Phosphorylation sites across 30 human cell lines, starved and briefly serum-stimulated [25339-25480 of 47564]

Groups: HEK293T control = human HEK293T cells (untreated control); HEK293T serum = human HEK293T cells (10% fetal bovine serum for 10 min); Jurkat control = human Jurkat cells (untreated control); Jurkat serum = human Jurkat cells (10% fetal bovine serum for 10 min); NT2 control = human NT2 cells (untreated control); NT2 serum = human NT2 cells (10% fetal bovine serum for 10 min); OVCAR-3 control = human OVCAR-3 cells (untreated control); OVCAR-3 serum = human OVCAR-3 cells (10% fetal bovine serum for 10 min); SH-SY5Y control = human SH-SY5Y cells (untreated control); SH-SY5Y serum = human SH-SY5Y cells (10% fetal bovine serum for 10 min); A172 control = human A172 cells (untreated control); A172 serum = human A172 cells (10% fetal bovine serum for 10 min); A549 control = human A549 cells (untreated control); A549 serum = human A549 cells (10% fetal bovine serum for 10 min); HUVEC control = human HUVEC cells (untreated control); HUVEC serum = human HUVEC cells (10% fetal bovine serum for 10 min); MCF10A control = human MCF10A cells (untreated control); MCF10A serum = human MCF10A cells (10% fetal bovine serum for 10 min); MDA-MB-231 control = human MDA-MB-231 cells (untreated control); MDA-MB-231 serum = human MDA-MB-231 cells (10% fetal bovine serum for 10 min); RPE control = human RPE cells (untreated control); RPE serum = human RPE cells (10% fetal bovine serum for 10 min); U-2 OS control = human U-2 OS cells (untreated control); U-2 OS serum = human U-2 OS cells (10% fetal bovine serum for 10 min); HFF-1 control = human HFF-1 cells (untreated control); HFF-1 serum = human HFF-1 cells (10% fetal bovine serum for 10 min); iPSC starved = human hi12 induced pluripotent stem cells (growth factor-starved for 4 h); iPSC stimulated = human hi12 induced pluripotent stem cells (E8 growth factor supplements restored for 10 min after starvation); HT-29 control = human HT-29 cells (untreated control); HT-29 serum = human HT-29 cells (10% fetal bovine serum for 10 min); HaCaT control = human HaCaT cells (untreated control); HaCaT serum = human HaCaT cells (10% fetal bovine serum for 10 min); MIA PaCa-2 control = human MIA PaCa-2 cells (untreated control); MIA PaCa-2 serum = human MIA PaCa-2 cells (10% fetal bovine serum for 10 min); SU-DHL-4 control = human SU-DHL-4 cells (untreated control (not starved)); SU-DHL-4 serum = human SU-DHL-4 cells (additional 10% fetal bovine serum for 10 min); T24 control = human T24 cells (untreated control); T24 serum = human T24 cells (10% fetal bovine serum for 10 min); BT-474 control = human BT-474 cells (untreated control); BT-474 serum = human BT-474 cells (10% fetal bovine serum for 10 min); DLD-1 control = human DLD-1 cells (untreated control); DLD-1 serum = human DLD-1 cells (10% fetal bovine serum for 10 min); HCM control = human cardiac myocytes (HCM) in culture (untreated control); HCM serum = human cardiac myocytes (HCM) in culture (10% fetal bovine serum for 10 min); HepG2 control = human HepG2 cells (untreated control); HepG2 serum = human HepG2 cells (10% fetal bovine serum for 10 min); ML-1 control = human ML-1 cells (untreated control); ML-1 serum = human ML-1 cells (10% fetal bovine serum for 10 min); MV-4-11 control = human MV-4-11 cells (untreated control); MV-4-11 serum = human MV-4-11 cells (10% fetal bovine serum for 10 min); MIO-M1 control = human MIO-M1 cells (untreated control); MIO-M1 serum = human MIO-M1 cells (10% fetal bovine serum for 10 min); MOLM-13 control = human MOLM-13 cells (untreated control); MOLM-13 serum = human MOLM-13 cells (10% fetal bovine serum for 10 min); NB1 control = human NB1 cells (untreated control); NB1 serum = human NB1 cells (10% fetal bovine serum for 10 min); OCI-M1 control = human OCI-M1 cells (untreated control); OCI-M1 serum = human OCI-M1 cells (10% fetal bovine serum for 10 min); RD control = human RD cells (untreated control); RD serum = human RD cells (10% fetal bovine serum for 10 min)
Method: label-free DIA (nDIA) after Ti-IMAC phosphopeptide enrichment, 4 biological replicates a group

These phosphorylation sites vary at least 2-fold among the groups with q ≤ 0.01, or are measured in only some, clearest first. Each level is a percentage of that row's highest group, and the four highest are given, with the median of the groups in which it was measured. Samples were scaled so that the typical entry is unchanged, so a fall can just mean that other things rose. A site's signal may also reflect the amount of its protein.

CEP170B S972 [Q9Y4F5]	MCF10A serum (100), T24 control (88), T24 serum (63), MCF10A control (60), median of 22 (10)
PNISR T485 [Q8TF01]	SU-DHL-4 control (100), iPSC stimulated (100), iPSC starved (96), SU-DHL-4 serum (88), median of 60 (36)
RAF1 S621 [P04049]	MIA PaCa-2 serum (100), MIA PaCa-2 control (90), HT-29 serum (86), HT-29 control (81), median of 60 (28)
CLASP2 S327 [O75122]	SU-DHL-4 control (100), SU-DHL-4 serum (98), Jurkat serum (63), MOLM-13 control (63), median of 60 (19)
JUND S80 [P17535]	RPE serum (100), HCM serum (59), U-2 OS serum (38), T24 serum (30), median of 16 (5)
DFFA S315 [O00273]	HEK293T control (100), HEK293T serum (91), MIA PaCa-2 serum (66), MIA PaCa-2 control (65), median of 58 (33)
UIMC1 S402 [Q96RL1]	U-2 OS serum (100), U-2 OS control (76), A172 serum (62), MV-4-11 serum (62), median of 22 (47)
ARHGEF12 S178 [Q9NZN5]	HCM serum (100), HFF-1 serum (84), HUVEC serum (69), MDA-MB-231 serum (64), median of 28 (34)
CDAN1 S265 [Q8IWY9]	Jurkat control (100), Jurkat serum (89), MV-4-11 serum (50), MV-4-11 control (47), median of 18 (33)
KNL1 T1042 [Q8NG31]	U-2 OS serum (100), DLD-1 serum (92), MOLM-13 control (59), MOLM-13 serum (57), median of 20 (28)
TAP2 T458 [Q03519]	NB1 serum (100), NB1 control (79), HepG2 control (77), ML-1 serum (47), median of 10 (33)
GIGYF1 S157 [O75420]	MIA PaCa-2 serum (100), MIA PaCa-2 control (97), T24 serum (73), OVCAR-3 serum (61), median of 14 (33)
MAP4 S439 [P27816]	HFF-1 serum (100), HFF-1 control (90), A172 control (30), MIA PaCa-2 control (26), median of 10 (18)
PKP2 S358 [Q99959]	DLD-1 serum (100), HaCaT serum (97), DLD-1 control (96), HaCaT control (84), median of 24 (16)
MCM3AP S527 [O60318]	HepG2 serum (100), HepG2 control (82), HUVEC control (55), HUVEC serum (54), median of 60 (25)
MADD S1110 [Q8WXG6]	NB1 control (100), SH-SY5Y control (81), NB1 serum (76), SH-SY5Y serum (63), median of 18 (12)
ZNF185 S538 [O15231]	MV-4-11 serum (100), MV-4-11 control (86), MDA-MB-231 serum (84), MCF10A control (80), median of 18 (45)
EHF S184 [Q9NZC4]	HT-29 serum (100), HT-29 control (94), HaCaT serum (55), HaCaT control (50), median of 14 (23)
MYO9A S1299 [B2RTY4]	SU-DHL-4 serum (100), SU-DHL-4 control (65), OVCAR-3 control (42), ML-1 control (38), median of 56 (7)
CEP170 S845 [Q5SW79]	SH-SY5Y control (100), SH-SY5Y serum (92), NB1 control (90), RD serum (72), median of 10 (57)
LMTK2 S1397 [Q8IWU2]	HT-29 serum (100), HT-29 control (88), HCM control (55), SH-SY5Y serum (49), median of 16 (20)
FUBP3 S442 [Q96I24]	ML-1 control (100), BT-474 control (89), A549 serum (78), HaCaT control (57), median of 26 (25)
MIA3 S1539 [Q5JRA6]	SU-DHL-4 control (100), SU-DHL-4 serum (82), HEK293T serum (10), HT-29 control (3), median of 6 (3)
RIMS2 S1119 [Q9UQ26]	NB1 control (100), iPSC starved (97), iPSC stimulated (79), BT-474 control (61), median of 14 (41)
DYNC1LI1 S421 [Q9Y6G9]	OVCAR-3 control (100), OVCAR-3 serum (92), MDA-MB-231 serum (86), MDA-MB-231 control (79), median of 60 (42)
RIF1 S2260 [Q5UIP0]	HEK293T control (100), NT2 control (70), Jurkat control (67), Jurkat serum (59), median of 26 (19)
SMG5 S2 [Q9UPR3]	MIA PaCa-2 serum (100), MIA PaCa-2 control (98), T24 serum (89), HaCaT serum (80), median of 20 (52)
JAG2 S1208 [Q9Y219]	HUVEC control (100), HUVEC serum (73), NB1 control (44), RD serum (35), median of 18 (12)
SNCG S103 [O76070]	HT-29 control (100), HT-29 serum (98), HaCaT serum (<1), HaCaT control (<1)
CHCHD3 S29 [Q9NX63]	iPSC starved (100), MIA PaCa-2 serum (71), MIA PaCa-2 control (52), ML-1 control (46), median of 24 (21)
CANT1 S21 [Q8WVQ1]	Jurkat control (100), Jurkat serum (64), SU-DHL-4 serum (30), MIA PaCa-2 serum (29), median of 26 (8)
HSD17B4 T265 [P51659]	HepG2 control (100), HT-29 serum (94), HT-29 control (93), HCM serum (92), median of 34 (14)
RBMX S352 [P38159]	T24 control (100), HEK293T serum (91), SU-DHL-4 serum (90), MIA PaCa-2 serum (88), median of 60 (51)
TASOR2 S2037 [Q5VWN6]	HepG2 serum (100), SU-DHL-4 control (93), HepG2 control (83), NB1 control (77), median of 60 (35)
BECN1 S90 [Q14457]	HCM serum (100), MCF10A serum (95), HCM control (80), RPE serum (77), median of 18 (16)
MYO9B S717 [Q13459]	HUVEC control (100), HUVEC serum (97), HCM serum (97), HFF-1 control (74), median of 60 (32)
HERC1 S1558 [Q15751]	MV-4-11 control (100), MV-4-11 serum (94), Jurkat serum (81), HaCaT serum (54), median of 28 (7)
RAP1GAP S542 [P47736]	HT-29 serum (100), HT-29 control (79), OCI-M1 serum (30), OCI-M1 control (29), median of 14 (10)
NFIX S381 [Q14938]	HFF-1 serum (100), MIO-M1 control (55), MIO-M1 serum (39), HFF-1 control (28), median of 10 (24)
SH2B2 S117 [O14492]	SU-DHL-4 control (100), SU-DHL-4 serum (91), SH-SY5Y control (10), MIA PaCa-2 serum (8), median of 8 (7)
USP8 S392 [P40818]	T24 control (100), HT-29 control (96), HT-29 serum (90), HaCaT control (82), median of 60 (36)
SVIL S928 [O95425]	HCM serum (100), MCF10A serum (85), HaCaT serum (73), ML-1 serum (45), median of 16 (9)
MYO9B S1290 [Q13459]	HUVEC control (100), HUVEC serum (93), HFF-1 control (83), HFF-1 serum (71), median of 60 (24)
POLR1G S309 [O15446]	U-2 OS serum (100), iPSC starved (79), MOLM-13 serum (66), iPSC stimulated (60), median of 18 (15)
MYOF S340 [Q9NZM1]	DLD-1 control (100), DLD-1 serum (99), A172 serum (80), MDA-MB-231 serum (67), median of 18 (46)
TNS1 S1609 [Q9HBL0]	HCM serum (100), U-2 OS control (92), HCM control (79), RD serum (73), median of 20 (17)
CCNL2 S330 [Q96S94]	iPSC starved (100), iPSC stimulated (100), SU-DHL-4 control (93), MV-4-11 serum (84), median of 60 (49)
TJP1 S1570 [Q07157]	BT-474 serum (100), T24 serum (53), BT-474 control (39), ML-1 control (37), median of 24 (23)
HIRA S661 [P54198]	HT-29 control (100), HT-29 serum (100), HepG2 serum (79), HepG2 control (77), median of 60 (35)
BRD2 S611 [P25440]	HEK293T control (100), T24 control (78), Jurkat control (75), Jurkat serum (72), median of 22 (20)
RAD23B S160 [P54727]	HFF-1 serum (100), HCM serum (95), MCF10A control (81), MCF10A serum (70), median of 60 (35)
TET3 T792 [O43151]	MV-4-11 serum (100), BT-474 serum (100), U-2 OS serum (85), MV-4-11 control (73), median of 32 (17)
JARID2 S124 [Q92833]	iPSC stimulated (100), iPSC starved (98), NT2 control (6), NT2 serum (<1)
FAM168A Y5 [Q92567]	HFF-1 serum (100), T24 serum (79), BT-474 control (73), SH-SY5Y control (62), median of 22 (38)
RAB3GAP2 S455 [Q9H2M9]	SU-DHL-4 control (100), SU-DHL-4 serum (63), SH-SY5Y control (33), NT2 control (28), median of 22 (14)
BIRC6 T453 [Q9NR09]	MIO-M1 serum (100), RPE serum (44), ML-1 serum (43), MIA PaCa-2 serum (38), median of 24 (12)
NUP58 T331 [Q9BVL2]	HepG2 serum (100), HepG2 control (91), MOLM-13 serum (74), NB1 serum (73), median of 60 (37)
TSC2 S1411 [P49815]	HFF-1 control (100), HFF-1 serum (78), HCM control (66), RPE control (66), median of 60 (31)
HERC2 S1601 [O95714]	MDA-MB-231 serum (100), MDA-MB-231 control (26), OCI-M1 serum (23), OCI-M1 control (22), median of 6 (22)
ARF6 T41 [P62330]	HCM control (100), HCM serum (83), ML-1 control (44), ML-1 serum (37), median of 6 (37)
PRRC2C S1544 [Q9Y520]	HUVEC control (100), HFF-1 control (99), HUVEC serum (91), HFF-1 serum (79), median of 60 (51)
HEATR5B S1123 [Q9P2D3]	HT-29 control (100), OVCAR-3 serum (99), U-2 OS serum (93), OVCAR-3 control (84), median of 26 (35)
JPT2 S97 [Q9H910]	T24 control (100), U-2 OS control (84), A172 serum (80), iPSC starved (74), median of 60 (40)
RPS20 T9 [P60866]	HCM serum (100), HFF-1 serum (81), MCF10A serum (73), HUVEC serum (66), median of 60 (26)
PEAK1 S792 [Q9H792]	HFF-1 control (100), HFF-1 serum (71), HUVEC serum (71), HUVEC control (44), median of 12 (28)
SPAG1 S581 [Q07617]	ML-1 control (100), MDA-MB-231 serum (88), MDA-MB-231 control (74), ML-1 serum (46), median of 8 (14)
ARHGEF1 T695 [Q92888]	SU-DHL-4 control (100), HT-29 serum (88), SU-DHL-4 serum (79), HT-29 control (75), median of 20 (7)
KIAA0930 S306 [Q6ICG6]	MOLM-13 control (100), MOLM-13 serum (66), HFF-1 serum (59), MV-4-11 control (52), median of 24 (12)
SLC27A3 S144 [Q5K4L6]	HaCaT control (100), HaCaT serum (89), BT-474 serum (81), OVCAR-3 serum (70), median of 12 (20)
GPRIN2 S142 [O60269]	A549 serum (100), A549 control (80), DLD-1 control (74), DLD-1 serum (55), median of 8 (9)
THAP4 T292 [Q8WY91]	BT-474 control (100), BT-474 serum (80), iPSC starved (58), HEK293T control (43), median of 26 (10)
NOP58 S483 [Q9Y2X3]	HaCaT control (100), MIA PaCa-2 control (99), HaCaT serum (97), MIA PaCa-2 serum (77), median of 18 (42)
CCT2 S193 [P78371]	MV-4-11 serum (100), OCI-M1 serum (75), MV-4-11 control (70), MOLM-13 control (60), median of 36 (10)
NEURL4 S907 [Q96JN8]	HepG2 serum (100), HepG2 control (88), NB1 control (84), RD control (76), median of 56 (32)
ARFGEF2 S227 [Q9Y6D5]	HepG2 control (100), HepG2 serum (96), BT-474 control (88), BT-474 serum (86), median of 60 (30)
AFF4 S694 [Q9UHB7]	MCF10A control (100), MCF10A serum (96), HaCaT serum (81), A549 control (81), median of 60 (45)
CIZ1 S821 [Q9ULV3]	OVCAR-3 control (100), OVCAR-3 serum (70), HaCaT serum (48), HaCaT control (39), median of 14 (17)
WWC3 S544 [Q9ULE0]	HCM control (100), ML-1 control (91), HUVEC serum (80), ML-1 serum (79), median of 32 (30)
RRAD S26 [P55042]	MIO-M1 serum (100), MDA-MB-231 serum (66), RPE serum (63), HFF-1 control (51), median of 12 (25)
ARFGEF1 S237 [Q9Y6D6]	OVCAR-3 serum (100), OCI-M1 serum (58), BT-474 serum (53), OVCAR-3 control (43), median of 18 (23)
HARS1 S278 [P12081]	MCF10A control (100), ML-1 serum (94), MIA PaCa-2 serum (86), MCF10A serum (70), median of 12 (49)
FRS2 S177 [Q8WU20]	RPE serum (100), T24 serum (64), NT2 serum (58), U-2 OS serum (55), median of 34 (14)
LYSMD1 S23 [Q96S90]	NB1 control (100), NB1 serum (31), HEK293T control (14), MIO-M1 control (8), median of 14 (4)
SASH1 S1045 [O94885]	HUVEC serum (100), HUVEC control (58), OVCAR-3 serum (7), OVCAR-3 control (<1)
PTMS S13 [P20962]	T24 serum (100), HFF-1 serum (69), T24 control (68), NT2 control (56), median of 36 (16)
OSBPL8 S808 [Q9BZF1]	SU-DHL-4 serum (100), SU-DHL-4 control (91), Jurkat control (52), HFF-1 control (46), median of 24 (13)
SLX4IP S396 [Q5VYV7]	SH-SY5Y serum (100), SH-SY5Y control (98), NT2 control (95), NT2 serum (93), median of 60 (56)
MRTFB S211 [Q9ULH7]	HFF-1 serum (100), HUVEC serum (99), HUVEC control (95), HCM serum (93), median of 52 (40)
NAB1 S174 [Q13506]	OVCAR-3 serum (100), OVCAR-3 control (50), U-2 OS serum (29), U-2 OS control (22), median of 16 (7)
ROCK1 S574 [Q13464]	OCI-M1 serum (100), SU-DHL-4 serum (75), OCI-M1 control (67), MOLM-13 serum (51), median of 12 (19)
SEPTIN10 S432 [Q9P0V9]	RPE control (100), RPE serum (84), MIO-M1 serum (75), MIO-M1 control (75), median of 20 (24)
SPEN T2460 [Q96T58]	HepG2 control (100), HEK293T serum (95), HEK293T control (90), HT-29 control (70), median of 56 (41)
PRDX3 S179 [P30048]	HepG2 control (100), ML-1 control (83), MV-4-11 serum (82), HepG2 serum (78), median of 30 (32)
MAP1S S303 [Q66K74]	SU-DHL-4 control (100), HUVEC control (52), SU-DHL-4 serum (52), HUVEC serum (51), median of 14 (31)
PI4KB S428 [Q9UBF8]	MCF10A control (100), HEK293T control (83), MCF10A serum (75), HEK293T serum (66), median of 60 (38)
MAD1L1 S428 [Q9Y6D9]	iPSC stimulated (100), iPSC starved (97), NT2 serum (91), U-2 OS control (88), median of 60 (52)
WDR55 S14 [Q9H6Y2]	OVCAR-3 serum (100), U-2 OS serum (88), Jurkat serum (41), Jurkat control (27), median of 14 (10)
HIVEP3 S2382 [Q5T1R4]	SU-DHL-4 control (100), SU-DHL-4 serum (91), MIA PaCa-2 serum (16), HaCaT control (14), median of 12 (4)
NEB S7349 [P20929]	HepG2 control (100), MIA PaCa-2 serum (82), MIO-M1 control (82), ML-1 serum (81), median of 16 (61)
MSH6 S91 [P52701]	OCI-M1 control (100), OCI-M1 serum (82), iPSC stimulated (37), iPSC starved (37), median of 24 (18)
KIF13B S1284 [Q9NQT8]	HepG2 control (100), RD serum (82), RD control (79), HepG2 serum (74), median of 16 (15)
FRMD4A S643 [Q9P2Q2]	RPE serum (100), RPE control (29), HCM control (12), HCM serum (11), median of 8 (6)
SF3B2 S317 [Q13435]	NT2 control (100), MCF10A control (81), SH-SY5Y control (79), NT2 serum (76), median of 24 (21)
CEP164 S566 [Q9UPV0]	HT-29 serum (100), HT-29 control (90), SU-DHL-4 serum (66), A172 control (57), median of 42 (19)
NACA T1081 [E9PAV3]	RD serum (100), RD control (98), MOLM-13 serum (1), MOLM-13 control (1)
HNRNPD S190 [Q14103]	HUVEC serum (100), HUVEC control (90), HepG2 control (89), HepG2 serum (88), median of 60 (50)
GTSE1 S187 [Q9NYZ3]	T24 control (100), NB1 control (92), Jurkat serum (85), Jurkat control (81), median of 50 (44)
FAM47C T325 [Q5HY64]	iPSC stimulated (100), U-2 OS control (58), U-2 OS serum (12), iPSC starved (<1)
PRKAR1A S14 [P10644]	T24 serum (100), T24 control (78), MDA-MB-231 control (69), MDA-MB-231 serum (62), median of 10 (18)
AJUBA S163 [Q96IF1]	ML-1 serum (100), DLD-1 serum (60), ML-1 control (55), MCF10A serum (24), median of 12 (11)
HDAC3 Y354 [O15379]	MV-4-11 serum (100), MV-4-11 control (93), MOLM-13 serum (11), MOLM-13 control (9), median of 6 (9)
CXXC1 S224 [Q9P0U4]	NT2 control (100), HEK293T control (95), MV-4-11 control (72), Jurkat control (65), median of 38 (13)
SHISA2 S278 [Q6UWI4]	Jurkat control (100), Jurkat serum (74), T24 serum (3), T24 control (2), median of 6 (2)
CBLB S483 [Q13191]	A172 serum (100), OVCAR-3 serum (91), OVCAR-3 control (58), MIO-M1 control (48), median of 22 (20)
AHNAK2 T664 [Q8IVF2]	HCM serum (100), DLD-1 serum (57), HT-29 control (51), HCM control (44), median of 12 (6)
ZNF532 T439 [Q9HCE3]	iPSC stimulated (100), iPSC starved (73), NT2 serum (12), NT2 control (8), median of 8 (1)
SEPTIN5 T336 [Q99719]	NB1 control (100), NB1 serum (85), U-2 OS serum (58), HFF-1 serum (15), median of 14 (12)
TNS3 S1115 [Q68CZ2]	A549 serum (100), A549 control (100), RD control (90), MIA PaCa-2 control (80), median of 8 (63)
CPLX1 S93 [O14810]	NB1 control (100), NB1 serum (77), SH-SY5Y control (40), SH-SY5Y serum (36), median of 6 (36)
EEF2 Y443 [P13639]	MOLM-13 control (100), MOLM-13 serum (68), MV-4-11 serum (67), MV-4-11 control (60), median of 8 (11)
IFIT3 T193 [O14879]	RD serum (100), RD control (94), ML-1 serum (68), ML-1 control (59), median of 10 (10)
MYCN S149 [P04198]	NB1 serum (100), NB1 control (78), NT2 control (23), NT2 serum (18), median of 8 (12)
OSBPL7 S152 [Q9BZF2]	HaCaT serum (100), MIO-M1 serum (39), HaCaT control (37), ML-1 serum (33), median of 12 (8)
NFIA S265 [Q12857]	HaCaT serum (100), T24 control (73), HT-29 serum (73), BT-474 serum (63), median of 34 (26)
BCLAF1 S512 [Q9NYF8]	MIA PaCa-2 serum (100), HEK293T serum (98), HFF-1 control (92), HFF-1 serum (92), median of 60 (54)
GRB14 S366 [Q14449]	A549 serum (100), A549 control (93), HT-29 control (86), iPSC starved (80), median of 26 (26)
SRCIN1 S551 [Q9C0H9]	BT-474 control (100), BT-474 serum (98), HepG2 control (<1), HepG2 serum (<1)
L1CAM S1191 [P32004]	T24 serum (100), T24 control (8), ML-1 serum (5), ML-1 control (<1)
MTFR1 S119 [Q15390]	BT-474 control (100), MCF10A serum (97), BT-474 serum (91), HCM serum (87), median of 60 (39)
SRRM1 S393 [Q8IYB3]	NT2 control (100), Jurkat control (85), SU-DHL-4 control (80), SU-DHL-4 serum (74), median of 60 (30)
CCDC40 S169 [Q4G0X9]	BT-474 control (100), BT-474 serum (83), A549 control (26), ML-1 control (23), median of 18 (8)
DDHD1 S11 [Q8NEL9]	OVCAR-3 serum (100), OVCAR-3 control (94), Jurkat serum (88), Jurkat control (83), median of 32 (34)
UBR4 S181 [Q5T4S7]	OCI-M1 control (100), OCI-M1 serum (95), MIA PaCa-2 serum (61), HT-29 serum (55), median of 60 (38)
DOCK5 S1287 [Q9H7D0]	MCF10A serum (100), A172 serum (90), RPE serum (84), RPE control (58), median of 22 (21)
RBM15 S656 [Q96T37]	SU-DHL-4 control (100), HT-29 control (92), HaCaT control (85), HT-29 serum (82), median of 60 (44)
STMN2 S50 [Q93045]	SH-SY5Y serum (100), SH-SY5Y control (96), NB1 serum (55), NB1 control (50), median of 6 (50)
EEF2 S593 [P13639]	Jurkat control (100), Jurkat serum (80), MV-4-11 control (63), MV-4-11 serum (59), median of 10 (20)
BASP1 S142 [P80723]	RPE control (100), RPE serum (87), HUVEC serum (71), HUVEC control (57), median of 20 (31)
RBMX2 S272 [Q9Y388]	T24 serum (100), T24 control (85), SU-DHL-4 serum (61), SU-DHL-4 control (49), median of 56 (29)
TUBB4B T274 [P68371]	MOLM-13 serum (100), MOLM-13 control (97), OCI-M1 serum (93), OCI-M1 control (70), median of 38 (15)
CHAMP1 S319 [Q96JM3]	NB1 serum (100), SH-SY5Y serum (99), SH-SY5Y control (92), NT2 control (91), median of 60 (45)
CHAMP1 S308 [Q96JM3]	NB1 serum (100), SH-SY5Y serum (99), SH-SY5Y control (92), NT2 control (91), median of 60 (45)